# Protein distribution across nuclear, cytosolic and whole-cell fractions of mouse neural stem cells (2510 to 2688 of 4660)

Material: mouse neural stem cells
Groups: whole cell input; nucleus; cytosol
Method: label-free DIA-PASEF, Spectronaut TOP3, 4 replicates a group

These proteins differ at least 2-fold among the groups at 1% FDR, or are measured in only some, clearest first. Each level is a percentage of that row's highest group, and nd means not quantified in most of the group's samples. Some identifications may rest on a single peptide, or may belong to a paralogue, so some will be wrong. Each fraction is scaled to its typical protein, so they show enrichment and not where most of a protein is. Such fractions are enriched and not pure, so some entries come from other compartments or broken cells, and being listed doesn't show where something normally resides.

Isy1 (Pre-mRNA-splicing factor ISY1 homolog): whole cell input = 36, nucleus = 100, cytosol = 31; Bicral (BRD4-interacting chromatin-remodeling complex-associated protein-like): whole cell input = 26, nucleus = 100, cytosol = nd; RTRAF (RNA transcription, translation and transport factor protein): whole cell input = 58, nucleus = 36, cytosol = 100; Dmrt3 (Doublesex- and mab-3-related transcription factor 3): whole cell input = 71, nucleus = 100, cytosol = 26; B9d2 (B9 domain-containing protein 2): whole cell input = 48, nucleus = 100, cytosol = 30; Ccdc50 (Coiled-coil domain-containing protein 50): whole cell input = 58, nucleus = 26, cytosol = 100; Magt1 (Dolichyl-diphosphooligosaccharide--protein glycosyltransferase subunit MAGT1): whole cell input = 41, nucleus = 100, cytosol = 31; Fsd1l (FSD1-like protein): whole cell input = 56, nucleus = 33, cytosol = 100; Cdh6 (Cadherin-6): whole cell input = 38, nucleus = 100, cytosol = 26; Lpar1 (Lysophosphatidic acid receptor 1): whole cell input = 33, nucleus = 100, cytosol = 24; Crb2 (Protein crumbs homolog 2): whole cell input = 65, nucleus = 100, cytosol = 31; Aar2 (Protein AAR2 homolog): whole cell input = 64, nucleus = 31, cytosol = 100; Mbd1 (Methyl-CpG-binding domain protein 1): whole cell input = 27, nucleus = 100, cytosol = 21; Spout1 (28S rRNA (uridine-N(3))-methyltransferase): whole cell input = 36, nucleus = 100, cytosol = 31; Nid1 (Nidogen-1): whole cell input = 33, nucleus = 100, cytosol = 27; Sparc (SPARC): whole cell input = 43, nucleus = 100, cytosol = 32; Nek7 (Serine/threonine-protein kinase Nek7): whole cell input = 75, nucleus = 29, cytosol = 100; Ptcd2 (Pentatricopeptide repeat-containing protein 2, mitochondrial): whole cell input = 53, nucleus = 100, cytosol = 26; Igf2bp1 (Insulin-like growth factor 2 mRNA-binding protein 1): whole cell input = 56, nucleus = 35, cytosol = 100; Dazap1 (DAZ-associated protein 1): whole cell input = 37, nucleus = 100, cytosol = 29; Flrt3 (Leucine-rich repeat transmembrane protein FLRT3): whole cell input = 49, nucleus = 100, cytosol = 34; Szt2 (KICSTOR complex protein SZT2): whole cell input = 42, nucleus = 20, cytosol = 100; Knl1 (Outer kinetochore KNL1 complex subunit KNL1): whole cell input = 25, nucleus = 100, cytosol = 28; Hgs (Hepatocyte growth factor-regulated tyrosine kinase substrate): whole cell input = 82, nucleus = 31, cytosol = 100; Heatr5b (HEAT repeat-containing protein 5B): whole cell input = 95, nucleus = 29, cytosol = 100; Tsen34 (tRNA-splicing endonuclease subunit Sen34): whole cell input = 87, nucleus = 37, cytosol = 100; Gnpda1 (Glucosamine-6-phosphate deaminase 1): whole cell input = 57, nucleus = 22, cytosol = 100; Ptdss2 (Phosphatidylserine synthase 2): whole cell input = 75, nucleus = 100, cytosol = 24.
Cadps (Calcium-dependent secretion activator 1): whole cell input = 84, nucleus = 27, cytosol = 100; Dph6 (Diphthine--ammonia ligase): whole cell input = 58, nucleus = 26, cytosol = 100; Ypel5 (Protein yippee-like 5): whole cell input = 54, nucleus = 26, cytosol = 100; Tecpr1 (Tectonin beta-propeller repeat-containing protein 1): whole cell input = 63, nucleus = 29, cytosol = 100; Nectin3 (Nectin-3): whole cell input = 57, nucleus = 100, cytosol = 30; Atp1a1 (Sodium/potassium-transporting ATPase subunit alpha-1): whole cell input = 59, nucleus = 100, cytosol = 29; Ykt6 (Synaptobrevin homolog YKT6): whole cell input = 100, nucleus = 27, cytosol = 37; Fat4 (Protocadherin Fat 4): whole cell input = 40, nucleus = 100, cytosol = 25; Anxa3 (Annexin A3): whole cell input = 58, nucleus = 29, cytosol = 100; Gpkow (G-patch domain and KOW motifs-containing protein): whole cell input = 60, nucleus = 100, cytosol = 29; Dctn6 (Dynactin subunit 6): whole cell input = 60, nucleus = 30, cytosol = 100; Rps25 (Small ribosomal subunit protein eS25): whole cell input = 58, nucleus = 29, cytosol = 100; Prdm10 (PR domain zinc finger protein 10): whole cell input = 29, nucleus = 100, cytosol = 20; Stk11 (Serine/threonine-protein kinase STK11): whole cell input = 75, nucleus = 27, cytosol = 100; Nfrkb (Nuclear factor related to kappa-B-binding protein): whole cell input = 26, nucleus = 100, cytosol = 29; Ptov1 (Prostate tumor-overexpressed gene 1 protein homolog): whole cell input = 55, nucleus = 29, cytosol = 100; Gorab (RAB6-interacting golgin): whole cell input = 22, nucleus = 100, cytosol = 26; Ric8b (Chaperone Ric-8B): whole cell input = 67, nucleus = 28, cytosol = 100; Fam184b (Protein FAM184B): whole cell input = 25, nucleus = 100, cytosol = 30; Trmt61a (tRNA (adenine(58)-N(1))-methyltransferase catalytic subunit TRMT61A): whole cell input = 49, nucleus = 19, cytosol = 100; Med7 (Mediator of RNA polymerase II transcription subunit 7): whole cell input = 42, nucleus = 100, cytosol = 30; B3gat3 (Galactosylgalactosylxylosylprotein 3-beta-glucuronosyltransferase 3): whole cell input = 80, nucleus = 100, cytosol = 23; Cdh12 (Cadherin-12): whole cell input = 31, nucleus = 16, cytosol = 100; Iws1 (Protein IWS1 homolog): whole cell input = 37, nucleus = 100, cytosol = 36; Babam1 (BRISC and BRCA1-A complex member 1): whole cell input = 54, nucleus = 33, cytosol = 100; Plpp3 (Phospholipid phosphatase 3): whole cell input = 53, nucleus = 100, cytosol = 28; Rundc1 (RUN domain-containing protein 1): whole cell input = 79, nucleus = 25, cytosol = 100; Usp25 (Ubiquitin carboxyl-terminal hydrolase 25): whole cell input = 78, nucleus = 34, cytosol = 100.
Itga6 (Integrin alpha-6): whole cell input = 69, nucleus = 100, cytosol = 32; Bex4 (Protein BEX4): whole cell input = 51, nucleus = 100, cytosol = 29; Armc8 (Armadillo repeat-containing protein 8): whole cell input = 65, nucleus = 36, cytosol = 100; Mia2 (Melanoma inhibitory activity protein 2): whole cell input = 92, nucleus = 100, cytosol = 20; Ncor1 (Nuclear receptor corepressor 1): whole cell input = 46, nucleus = 100, cytosol = 34; Eri1 (3'-5' exoribonuclease 1): whole cell input = 54, nucleus = 31, cytosol = 100; Cops6 (COP9 signalosome complex subunit 6): whole cell input = 63, nucleus = 35, cytosol = 100; Thbs1 (Thrombospondin-1): whole cell input = 59, nucleus = 100, cytosol = 29; Pafah1b1 (Platelet-activating factor acetylhydrolase IB subunit beta): whole cell input = 54, nucleus = 31, cytosol = 100; Scai (Protein SCAI): whole cell input = 34, nucleus = 100, cytosol = 34; Commd8 (COMM domain-containing protein 8): whole cell input = 73, nucleus = 25, cytosol = 100; Erg28 (Ergosterol biosynthetic protein 28 homolog): whole cell input = 75, nucleus = 100, cytosol = 20; Kpna6 (Importin subunit alpha-7): whole cell input = 58, nucleus = 26, cytosol = 100; Vav2 (Guanine nucleotide exchange factor VAV2): whole cell input = 65, nucleus = 18, cytosol = 100; Nudcd3 (NudC domain-containing protein 3): whole cell input = 94, nucleus = 29, cytosol = 100; Znf609 (Zinc finger protein 609): whole cell input = 42, nucleus = 100, cytosol = 33; Lpcat3 (Lysophospholipid acyltransferase 5): whole cell input = 100, nucleus = 79, cytosol = 26; Dpm3 (Dolichol-phosphate mannosyltransferase subunit 3): whole cell input = 100, nucleus = 91, cytosol = 20; Ptp4a1 (Protein tyrosine phosphatase type IVA 1): whole cell input = 70, nucleus = 100, cytosol = 29; Ap3m1 (AP-3 complex subunit mu-1): whole cell input = 100, nucleus = 34, cytosol = 91; Gtpbp8 (GTP-binding protein 8): whole cell input = 37, nucleus = 100, cytosol = 26; Cyp51a1 (Lanosterol 14-alpha demethylase): whole cell input = 85, nucleus = 100, cytosol = 20; Arf4 (ADP-ribosylation factor 4): whole cell input = 100, nucleus = 29, cytosol = 66; Ca2 (Carbonic anhydrase 2): whole cell input = 65, nucleus = 21, cytosol = 100; Chml (Rab proteins geranylgeranyltransferase component A 2): whole cell input = 27, nucleus = 100, cytosol = 29; Tor1aip2 (Torsin-1A-interacting protein 2): whole cell input = 99, nucleus = 100, cytosol = 28; Alcam (CD166 antigen): whole cell input = 52, nucleus = 100, cytosol = 30; Efna5 (Ephrin-A5): whole cell input = 38, nucleus = 100, cytosol = 18.
Tktl2 (Transketolase-like protein 2): whole cell input = 27, nucleus = nd, cytosol = 100; Trub1 (Pseudouridylate synthase TRUB1): whole cell input = 27, nucleus = 100, cytosol = 43; Tpd52l2 (Tumor protein D54): whole cell input = 86, nucleus = 28, cytosol = 100; Zfta (Zinc finger translocation-associated protein): whole cell input = 42, nucleus = 100, cytosol = 26; Vps25 (Vacuolar protein-sorting-associated protein 25): whole cell input = 76, nucleus = 34, cytosol = 100; Stat3 (Signal transducer and activator of transcription 3): whole cell input = 73, nucleus = 32, cytosol = 100; Ppp2ca (Serine/threonine-protein phosphatase 2A catalytic subunit alpha isoform): whole cell input = 60, nucleus = 32, cytosol = 100; Ptpn1 (Tyrosine-protein phosphatase non-receptor type 1): whole cell input = 74, nucleus = 100, cytosol = 29; Tmem256 (Transmembrane protein 256): whole cell input = 100, nucleus = 77, cytosol = 13; Senp1 (Sentrin-specific protease 1): whole cell input = 46, nucleus = 100, cytosol = 20; Prpf6 (Pre-mRNA-processing factor 6): whole cell input = 36, nucleus = 100, cytosol = 34; Uimc1 (BRCA1-A complex subunit RAP80): whole cell input = 34, nucleus = 100, cytosol = 28; Kif15 (Kinesin-like protein KIF15): whole cell input = 78, nucleus = 29, cytosol = 100; Atcay (Caytaxin): whole cell input = 71, nucleus = 27, cytosol = 100; Pdlim4 (PDZ and LIM domain protein 4): whole cell input = 100, nucleus = 23, cytosol = 81; Acsl4 (Long-chain-fatty-acid--CoA ligase 4): whole cell input = 79, nucleus = 100, cytosol = 30; Cycs (Cytochrome c, somatic): whole cell input = 36, nucleus = 100, cytosol = 31; Npas3 (Neuronal PAS domain-containing protein 3): whole cell input = 52, nucleus = 100, cytosol = 28; Supt5h (Transcription elongation factor SPT5): whole cell input = 35, nucleus = 100, cytosol = 52; Ormdl3 (ORM1-like protein 3): whole cell input = 100, nucleus = 71, cytosol = 23; Zc2hc1a (Zinc finger C2HC domain-containing protein 1A): whole cell input = 56, nucleus = 27, cytosol = 100; Insm1 (Insulinoma-associated protein 1): whole cell input = 43, nucleus = 100, cytosol = 31; Znf346 (Zinc finger protein 346): whole cell input = 34, nucleus = 100, cytosol = 35; G3bp2 (Ras GTPase-activating protein-binding protein 2): whole cell input = 59, nucleus = 27, cytosol = 100; Dcxr (L-xylulose reductase): whole cell input = 53, nucleus = 24, cytosol = 100; Kif21b (Kinesin-like protein KIF21B): whole cell input = 80, nucleus = 33, cytosol = 100; Rtcb (RNA-splicing ligase RtcB homolog): whole cell input = 54, nucleus = 34, cytosol = 100; Cers1 (Ceramide synthase 1): whole cell input = 29, nucleus = 100, cytosol = 20.
Irf2bpl (Probable E3 ubiquitin-protein ligase IRF2BPL): whole cell input = 82, nucleus = 31, cytosol = 100; Lrba (Lipopolysaccharide-responsive and beige-like anchor protein): whole cell input = 68, nucleus = 21, cytosol = 100; Bok (Bcl-2-related ovarian killer protein): whole cell input = 47, nucleus = 100, cytosol = 25; Suv39h1 (Histone-lysine N-methyltransferase SUV39H1): whole cell input = 18, nucleus = 100, cytosol = nd; Hlcs (Biotin--protein ligase): whole cell input = 59, nucleus = 25, cytosol = 100; Appl1 (DCC-interacting protein 13-alpha): whole cell input = 72, nucleus = 16, cytosol = 100; Kdsr (3-ketodihydrosphingosine reductase): whole cell input = 100, nucleus = 94, cytosol = 27; Traf6 (TNF receptor-associated factor 6): whole cell input = 61, nucleus = 25, cytosol = 100; Fem1b (Protein fem-1 homolog B): whole cell input = 66, nucleus = 33, cytosol = 100; Ssu72 (RNA polymerase II subunit A C-terminal domain phosphatase SSU72): whole cell input = 58, nucleus = 24, cytosol = 100; Ddx47 (Probable ATP-dependent RNA helicase DDX47): whole cell input = 32, nucleus = 100, cytosol = 40; Fbll1 (RNA 2'-O-methyltransferase FBLL1): whole cell input = 17, nucleus = 100, cytosol = 18; Vps18 (Vacuolar protein sorting-associated protein 18 homolog): whole cell input = 76, nucleus = 33, cytosol = 100; Jund (Transcription factor JunD): whole cell input = 36, nucleus = 100, cytosol = 28; Hspa8 (Heat shock cognate 71 kDa protein): whole cell input = 58, nucleus = 35, cytosol = 100; Lrrc42 (Leucine-rich repeat-containing protein 42): whole cell input = 70, nucleus = 23, cytosol = 100; Nxf1 (Nuclear RNA export factor 1): whole cell input = 35, nucleus = 100, cytosol = 32; Fbxo42 (F-box only protein 42): whole cell input = 66, nucleus = 31, cytosol = 100; Zfpl1 (Zinc finger protein-like 1): whole cell input = 70, nucleus = 100, cytosol = 27; Abl1 (Tyrosine-protein kinase ABL1): whole cell input = 54, nucleus = 100, cytosol = 33; Chsy1 (Chondroitin sulfate synthase 1): whole cell input = 65, nucleus = 100, cytosol = 19; Fam114a2 (Protein FAM114A2): whole cell input = 100, nucleus = 27, cytosol = 65; Taf9 (Transcription initiation factor TFIID subunit 9): whole cell input = 42, nucleus = 100, cytosol = 35; Ltn1 (E3 ubiquitin-protein ligase listerin): whole cell input = 79, nucleus = 37, cytosol = 100; Gopc (Golgi-associated PDZ and coiled-coil motif-containing protein): whole cell input = 77, nucleus = 25, cytosol = 100; Kiaa1549 (UPF0606 protein KIAA1549): whole cell input = 52, nucleus = 100, cytosol = 34; Maz (Myc-associated zinc finger protein): whole cell input = 36, nucleus = 100, cytosol = 24; Nfkbib (NF-kappa-B inhibitor beta): whole cell input = 74, nucleus = 31, cytosol = 100.
Polr1a (DNA-directed RNA polymerase I subunit RPA1): whole cell input = 36, nucleus = 100, cytosol = 34; Dgkz (Diacylglycerol kinase zeta): whole cell input = 55, nucleus = 32, cytosol = 100; Macrod2 (ADP-ribose glycohydrolase MACROD2): whole cell input = 20, nucleus = 100, cytosol = 39; Efhd2 (EF-hand domain-containing protein D2): whole cell input = 72, nucleus = 35, cytosol = 100; Erlin2 (Erlin-2): whole cell input = 100, nucleus = 97, cytosol = 22; Derpc (Decreased expression in renal and prostate cancer protein): whole cell input = 81, nucleus = 100, cytosol = 27; Gemin2 (Gem-associated protein 2): whole cell input = 71, nucleus = 33, cytosol = 100; Trmt11 (tRNA (guanine(10)-N(2))-methyltransferase TRMT11): whole cell input = 52, nucleus = 26, cytosol = 100; Capza1 (F-actin-capping protein subunit alpha-1): whole cell input = 55, nucleus = 35, cytosol = 100; Neurog2 (Neurogenin-2): whole cell input = 41, nucleus = 100, cytosol = 30; Ints14 (Integrator complex subunit 14): whole cell input = 45, nucleus = 100, cytosol = 28; Rabgap1l (Rab GTPase-activating protein 1-like): whole cell input = 64, nucleus = 28, cytosol = 100; Plcb1 (1-phosphatidylinositol 4,5-bisphosphate phosphodiesterase beta-1): whole cell input = 29, nucleus = 100, cytosol = 40; Lmcd1 (LIM and cysteine-rich domains protein 1): whole cell input = 63, nucleus = 24, cytosol = 100; Pgrmc1 (Membrane-associated progesterone receptor component 1): whole cell input = 99, nucleus = 100, cytosol = 27; Pcyox1 (Prenylcysteine oxidase 1): whole cell input = 92, nucleus = 100, cytosol = 22; Trappc6b (Trafficking protein particle complex subunit 6B): whole cell input = 63, nucleus = 32, cytosol = 100; Fau (Ubiquitin-like FUBI-ribosomal protein eS30 fusion protein): whole cell input = 52, nucleus = 24, cytosol = 100; Rps10 (Small ribosomal subunit protein eS10): whole cell input = 54, nucleus = 31, cytosol = 100; Hnrnpd (Heterogeneous nuclear ribonucleoprotein D0): whole cell input = 33, nucleus = 100, cytosol = 43; Dennd5a (DENN domain-containing protein 5A): whole cell input = 100, nucleus = 32, cytosol = 92; Afap1l1 (Actin filament-associated protein 1-like 1): whole cell input = 31, nucleus = 100, cytosol = nd; Nmd3 (60S ribosomal export protein NMD3): whole cell input = 83, nucleus = 31, cytosol = 100; Hmmr (Hyaluronan mediated motility receptor): whole cell input = 49, nucleus = 30, cytosol = 100; Eif2s2 (Eukaryotic translation initiation factor 2 subunit 2): whole cell input = 56, nucleus = 37, cytosol = 100; Rsrc1 (Serine/Arginine-related protein 53): whole cell input = 38, nucleus = 100, cytosol = 33; Bcl10 (B-cell lymphoma/leukemia 10): whole cell input = 100, nucleus = 16, cytosol = 73; Tshz1 (Teashirt homolog 1): whole cell input = 32, nucleus = 100, cytosol = 22.
Twf2 (Twinfilin-2): whole cell input = 60, nucleus = 36, cytosol = 100; Kifap3 (Kinesin-associated protein 3): whole cell input = 81, nucleus = 32, cytosol = 100; Cep78 (Centrosomal protein of 78 kDa): whole cell input = 64, nucleus = 34, cytosol = 100; Rfx4 (Transcription factor RFX4): whole cell input = 18, nucleus = 47, cytosol = 100; Fam91a1 (Protein FAM91A1): whole cell input = 70, nucleus = 37, cytosol = 100; Znf48 (Zinc finger protein 48): whole cell input = 28, nucleus = 100, cytosol = 34; Ap3s1 (AP-3 complex subunit sigma-1): whole cell input = 100, nucleus = 30, cytosol = 87; Hnrnpk (Heterogeneous nuclear ribonucleoprotein K): whole cell input = 36, nucleus = 100, cytosol = 37; Utp14a (U3 small nucleolar RNA-associated protein 14 homolog A): whole cell input = 33, nucleus = 100, cytosol = 31; Dph1 (2-(3-amino-3-carboxypropyl)histidine synthase subunit 1): whole cell input = 62, nucleus = 21, cytosol = 100; Nme7 (Nucleoside diphosphate kinase homolog 7): whole cell input = 57, nucleus = 29, cytosol = 100.